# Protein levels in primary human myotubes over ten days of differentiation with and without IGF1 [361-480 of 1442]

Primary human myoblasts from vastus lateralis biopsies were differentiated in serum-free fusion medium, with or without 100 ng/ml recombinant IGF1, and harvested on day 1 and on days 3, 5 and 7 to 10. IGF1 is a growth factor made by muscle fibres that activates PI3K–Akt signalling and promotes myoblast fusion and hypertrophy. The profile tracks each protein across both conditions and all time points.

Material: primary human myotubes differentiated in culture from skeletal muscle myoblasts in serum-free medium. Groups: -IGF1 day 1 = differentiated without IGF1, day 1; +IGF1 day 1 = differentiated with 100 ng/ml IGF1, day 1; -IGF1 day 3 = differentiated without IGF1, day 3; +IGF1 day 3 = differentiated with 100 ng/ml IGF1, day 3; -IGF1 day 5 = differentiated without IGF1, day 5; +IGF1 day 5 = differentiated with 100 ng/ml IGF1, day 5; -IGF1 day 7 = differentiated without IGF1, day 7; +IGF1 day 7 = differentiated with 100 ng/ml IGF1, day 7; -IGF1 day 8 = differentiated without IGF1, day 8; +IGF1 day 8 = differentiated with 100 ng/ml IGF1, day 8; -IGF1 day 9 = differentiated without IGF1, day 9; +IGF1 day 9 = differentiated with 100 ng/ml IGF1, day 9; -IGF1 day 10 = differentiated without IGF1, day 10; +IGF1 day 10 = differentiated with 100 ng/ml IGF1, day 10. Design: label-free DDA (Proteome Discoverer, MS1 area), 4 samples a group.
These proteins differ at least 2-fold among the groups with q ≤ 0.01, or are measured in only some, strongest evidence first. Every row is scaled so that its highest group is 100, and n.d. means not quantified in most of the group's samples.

Gene name,Description,-IGF1 day 1,+IGF1 day 1,-IGF1 day 3,+IGF1 day 3,-IGF1 day 5,+IGF1 day 5,-IGF1 day 7,+IGF1 day 7,-IGF1 day 8,+IGF1 day 8,-IGF1 day 9,+IGF1 day 9,-IGF1 day 10,+IGF1 day 10
PIP5K1A,Phosphatidylinositol 4-phosphate 5-kinase type-1 alpha,41,29,79,31,29,10,27,7,100,20,25,11,85,17
SQOR,"Sulfide:quinone oxidoreductase, mitochondrial",99,74,100,52,81,38,64,36,64,36,77,38,87,45
AHCTF1,Protein ELYS,92,83,100,65,87,35,51,19,47,23,51,31,63,25
RAB10,Ras-related protein Rab-10,40,42,38,49,46,67,58,93,62,100,53,92,53,89
HMGA1,High mobility group protein HMG-I/HMG-Y,97,75,100,59,91,49,81,46,79,44,80,43,90,46
UTP11,Probable U3 small nucleolar RNA-associated protein 11,100,94,78,72,63,48,49,38,41,38,44,36,45,38
DCN,Decorin,80,64,100,55,93,44,69,32,74,36,77,37,78,38
CORO1C,Coronin-1C,99,100,86,79,70,57,59,48,54,45,53,44,56,44
FAF2,FAS-associated factor 2,91,82,100,66,73,47,60,39,68,40,62,37,72,37
COL1A1,Collagen alpha-1(I) chain,44,33,49,50,73,72,58,62,55,75,83,100,76,90
APOBEC3C,DNA dC->dU-editing enzyme APOBEC-3C,100,79,84,63,42,25,22,26,20,17,24,32,30,24
PFDN2,Prefoldin subunit 2,34,36,27,30,44,74,64,86,72,100,62,97,46,86
APOO,MICOS complex subunit MIC26,29,27,35,44,55,56,84,69,100,66,92,66,99,64
ERO1A,ERO1-like protein alpha,100,84,87,64,71,48,49,41,49,40,50,37,53,38
PXDN,Peroxidasin homolog,100,81,55,47,45,20,28,39,16,41,35,26,34,46
H1-2,Histone H1.2,100,85,100,59,91,45,67,39,73,43,77,44,89,48
PCYOX1L,Prenylcysteine oxidase 1-like,100,82,77,40,58,23,46,18,25,16,54,20,45,34
HADH,"Hydroxyacyl-coenzyme A dehydrogenase, mitochondrial",50,43,60,58,70,78,78,93,76,100,70,99,64,97
LSS,Lanosterol synthase,38,37,48,56,73,71,92,85,100,82,96,88,96,83
UBE2I,SUMO-conjugating enzyme UBC9,100,93,94,69,76,49,64,34,55,34,71,35,51,33
PSMC5,26S proteasome regulatory subunit 8,45,48,45,61,57,80,63,92,70,100,64,94,66,91
CNOT7,CCR4-NOT transcription complex subunit 7,94,88,100,74,89,42,55,32,61,37,70,33,68,36
ATP2A1,Sarcoplasmic/endoplasmic reticulum calcium ATPase 1,27,32,34,53,34,57,52,77,53,100,40,83,36,88
ALDH4A1,"Delta-1-pyrroline-5-carboxylate dehydrogenase, mitochondrial",44,42,52,49,59,63,79,88,83,90,81,92,84,100
CYP51A1,Lanosterol 14-alpha demethylase,37,47,52,95,94,95,76,74,78,57,100,74,89,62
PANX1,Pannexin-1,17,28,20,51,33,52,57,80,78,94,63,84,57,100
CNOT2,CCR4-NOT transcription complex subunit 2,100,88,94,54,66,45,56,31,50,32,53,38,60,34
SLC20A2,Sodium-dependent phosphate transporter 2,25,38,27,56,51,100,59,96,52,68,36,64,34,45
H2AZ2,Histone H2A.V,88,75,96,66,100,53,81,42,85,46,90,47,88,49
LMOD2,Leiomodin-2,21,16,46,49,71,68,100,97,86,85,64,72,52,69
MORF4L2,Mortality factor 4-like protein 2,24,21,21,36,43,66,60,84,69,100,62,98,59,98
ENO1,Alpha-enolase,100,94,86,72,70,56,61,52,57,49,59,48,61,50
GYS1,"Glycogen [starch] synthase, muscle",39,39,38,61,62,80,80,89,90,100,75,91,75,82
CLASP1,CLIP-associating protein 1,35,34,39,56,55,78,71,94,78,100,62,91,63,81
PRUNE1,Exopolyphosphatase PRUNE1,38,35,39,49,47,75,63,90,63,96,59,93,60,100
TRMT5,tRNA (guanine(37)-N(1))-methyltransferase,73,73,100,69,79,45,65,30,49,28,64,28,61,30
AGL,Glycogen debranching enzyme,36,40,41,48,48,67,62,82,66,100,60,97,53,95
EIF4G2,Eukaryotic translation initiation factor 4 gamma 2,33,33,42,53,71,64,92,73,100,70,100,75,97,68
GOLT1B,Vesicle transport protein GOT1B,49,52,31,48,27,64,37,82,40,89,36,96,37,100
KRT19,"Keratin, type I cytoskeletal 19",100,73,91,42,91,26,54,12,48,18,58,27,86,27
AGAP3,"Arf-GAP with GTPase, ANK repeat and PH domain-containing protein 3",48,44,89,59,100,46,76,38,51,29,65,30,54,26
LAMA4,Laminin subunit alpha-4,20,14,24,35,41,57,57,68,52,77,60,100,41,69
RFTN1,Raftlin,100,85,97,63,72,44,54,38,52,37,55,38,56,42
CPSF1,Cleavage and polyadenylation specificity factor subunit 1,28,32,36,53,72,92,91,94,94,100,73,87,81,88
GRPEL1,"GrpE protein homolog 1, mitochondrial",30,31,26,49,30,86,55,100,52,93,45,96,27,75
HSP90AB1,Heat shock protein HSP 90-beta,45,53,49,78,65,93,79,100,80,97,74,88,73,86
MACROH2A1,Core histone macro-H2A.1,71,53,91,50,89,39,79,36,84,43,100,49,91,46
CSRP2,Cysteine and glycine-rich protein 2,100,93,98,68,71,35,52,31,53,32,61,42,70,43
USP7,Ubiquitin carboxyl-terminal hydrolase 7,37,36,40,53,54,63,83,77,100,91,77,93,73,80
APOE,Apolipoprotein E,34,30,76,78,96,75,88,75,87,79,89,79,100,74
TMPO,"Lamina-associated polypeptide 2, isoforms beta/gamma",100,86,97,72,82,57,80,48,81,45,86,46,89,46
GYG1,Glycogenin-1,38,36,40,53,55,54,71,62,100,84,63,80,73,87
CYRIA,CYFIP-related Rac1 interactor A,56,47,69,44,72,42,75,34,64,34,100,41,67,32
CTHRC1,Collagen triple helix repeat-containing protein 1,59,30,78,45,100,58,75,49,76,51,93,55,98,62
PHLDB2,Pleckstrin homology-like domain family B member 2,81,100,65,63,48,44,33,26,35,28,37,33,43,35
PPT1,Palmitoyl-protein thioesterase 1,100,89,78,77,73,90,39,84,33,82,43,91,35,86
ITGB5,Integrin beta-5,99,83,100,67,75,48,51,38,49,34,58,38,66,31
MGST1,Microsomal glutathione S-transferase 1,100,97,98,86,90,42,78,36,72,26,72,26,79,40
CASP3,Caspase-3,42,37,48,50,66,75,81,86,95,88,100,89,90,85
COL4A1,Collagen alpha-1(IV) chain,73,41,55,52,48,68,29,74,40,83,47,100,65,94
ARMCX3,Armadillo repeat-containing X-linked protein 3,41,41,48,64,54,80,59,88,69,93,73,100,71,91
SLC44A1,Choline transporter-like protein 1,80,64,100,48,90,31,69,39,79,23,94,41,89,34
MAD2L1,Mitotic spindle assembly checkpoint protein MAD2A,100,97,78,61,50,41,39,30,33,33,29,33,28,33
OBSCN,Obscurin,33,31,28,40,42,64,53,70,57,73,65,100,54,69
GMPS,GMP synthase [glutamine-hydrolyzing],100,92,86,76,75,55,65,56,60,44,58,42,60,47
TMEM97,Sigma intracellular receptor 2,34,30,34,43,48,63,71,75,90,77,85,79,100,73
MTMR12,Myotubularin-related protein 12,21,28,43,61,72,92,100,78,98,81,91,69,84,69
STXBP6,Syntaxin-binding protein 6,24,28,40,42,50,71,77,96,79,99,53,100,65,84
PRXL2B,Prostamide/prostaglandin F synthase,100,88,100,63,68,57,73,53,74,25,67,29,73,51
CRYAB,Alpha-crystallin B chain,36,40,28,38,37,67,55,91,57,89,51,100,44,84
SPRYD4,SPRY domain-containing protein 4,37,41,52,53,67,72,96,93,100,94,93,82,93,86
CSRP1,Cysteine and glycine-rich protein 1,100,88,80,55,59,41,51,39,52,38,52,42,58,48
CD59,CD59 glycoprotein,90,67,100,53,81,38,62,37,65,41,70,41,78,44
CYBRD1,Plasma membrane ascorbate-dependent reductase CYBRD1,49,33,64,40,66,37,69,39,76,39,82,53,100,60
CERT1,Ceramide transfer protein,28,31,37,39,46,65,65,81,69,100,54,93,51,76
COTL1,Coactosin-like protein,100,84,83,56,63,40,56,37,55,39,60,39,64,43
MOB1B,MOB kinase activator 1B,16,21,25,49,55,69,91,78,100,76,78,67,67,58
CDC37L1,Hsp90 co-chaperone Cdc37-like 1,30,37,36,56,54,73,73,97,71,92,70,100,47,84
MOCS2,Molybdopterin synthase catalytic subunit,23,38,31,56,38,76,63,100,64,89,65,92,39,89
GPD2,"Glycerol-3-phosphate dehydrogenase, mitochondrial",98,87,100,74,83,58,65,52,59,45,60,44,58,47
PDGFRB,Platelet-derived growth factor receptor beta,40,35,57,45,59,51,70,53,81,67,89,63,100,71
TNXB,Tenascin-X,58,38,100,29,82,19,49,15,67,24,58,17,87,22
ATG9A,Autophagy-related protein 9A,32,42,37,54,59,74,90,81,100,76,97,84,85,75
LIMA1,LIM domain and actin-binding protein 1,100,99,68,58,50,41,50,32,52,34,53,43,56,40
AKAP12,A-kinase anchor protein 12,74,58,86,43,75,41,67,38,73,42,83,49,100,62
SLC4A7,Sodium bicarbonate cotransporter 3,91,100,47,47,58,59,69,36,71,32,67,23,55,26
TMEM205,Transmembrane protein 205,42,50,57,74,77,94,97,95,100,94,97,90,96,87
NFYC,Nuclear transcription factor Y subunit gamma,100,90,90,71,92,45,54,31,53,37,64,35,54,33
KRR1,KRR1 small subunit processome component homolog,8,29,13,95,72,100,84,98,75,93,87,97,80,93
PPP3CB,Serine/threonine-protein phosphatase 2B catalytic subunit beta isoform,33,35,41,56,69,82,86,96,91,100,85,100,79,98
FAT1,Protocadherin Fat 1,34,35,40,48,60,54,59,47,73,47,86,49,100,62
MCM5,DNA replication licensing factor MCM5,99,100,60,65,46,38,40,35,33,36,34,42,36,38
CD109,CD109 antigen,88,70,100,54,68,34,54,34,53,28,60,33,61,36
H1-4,Histone H1.4,93,83,100,61,95,48,71,41,78,45,84,46,97,51
NIBAN2,Protein Niban 2,100,94,94,68,74,51,63,47,64,46,70,48,82,52
ECHS1,"Enoyl-CoA hydratase, mitochondrial",39,37,50,51,56,69,72,83,77,100,75,98,59,92
CYB5B,Cytochrome b5 type B,47,44,54,58,64,79,76,98,84,98,82,100,86,97
CSE1L,Exportin-2,96,86,100,73,95,59,82,49,82,50,85,51,90,52
DGLUCY,"D-glutamate cyclase, mitochondrial",40,36,26,44,33,66,45,90,55,95,42,100,39,97
ITGB1,Integrin beta-1,100,83,75,56,59,50,55,48,58,47,62,48,66,49
MCM6,DNA replication licensing factor MCM6,100,90,49,59,40,52,37,57,28,50,32,39,30,48
FSCN1,Fascin,100,97,90,71,70,51,61,44,58,43,58,44,64,47
ACOX3,Peroxisomal acyl-coenzyme A oxidase 3,47,34,81,34,32,14,30,11,100,23,28,15,91,21
TPM4,Tropomyosin alpha-4 chain,100,95,81,47,57,37,46,38,47,41,55,49,66,58
NQO1,NAD(P)H dehydrogenase [quinone] 1,98,100,88,91,71,67,52,55,45,48,47,51,49,51
ACTA2,"Actin, aortic smooth muscle",28,24,31,36,48,52,58,59,76,72,82,88,76,100
SYNE3,Nesprin-3,43,31,70,49,87,55,73,65,75,78,91,76,100,89
HEATR1,HEAT repeat-containing protein 1,96,100,82,100,98,53,75,30,64,39,78,25,68,27
LACC1,Purine nucleoside phosphorylase LACC1,55,41,60,38,49,39,76,37,100,47,75,40,99,47
SLC33A1,Acetyl-coenzyme A transporter 1,100,87,86,65,67,45,51,42,51,41,58,48,66,56
PLEKHA5,Pleckstrin homology domain-containing family A member 5,100,96,78,74,67,56,57,51,53,46,52,47,49,44
ENDOD1,Endonuclease domain-containing 1 protein,39,38,48,61,68,83,79,90,83,100,73,91,78,96
TBC1D2,TBC1 domain family member 2A,100,93,84,63,50,27,41,37,39,39,42,30,49,37
ARHGEF6,Rho guanine nucleotide exchange factor 6,29,39,55,88,82,100,95,95,84,91,97,92,95,82
MSTO1,Protein misato homolog 1,36,48,24,65,34,100,56,86,23,71,54,72,38,63
MVK,Mevalonate kinase,37,37,27,45,34,75,49,98,52,91,57,93,54,100
USP11,Ubiquitin carboxyl-terminal hydrolase 11,31,43,43,63,76,73,98,69,100,67,94,61,75,56
ZFP36L1,mRNA decay activator protein ZFP36L1,74,100,74,70,46,46,41,37,27,23,34,30,40,33
NME3,Nucleoside diphosphate kinase 3,32,44,65,56,83,80,82,96,77,99,90,100,78,89
MMP14,Matrix metalloproteinase-14,100,81,80,77,47,70,20,58,32,61,30,55,33,58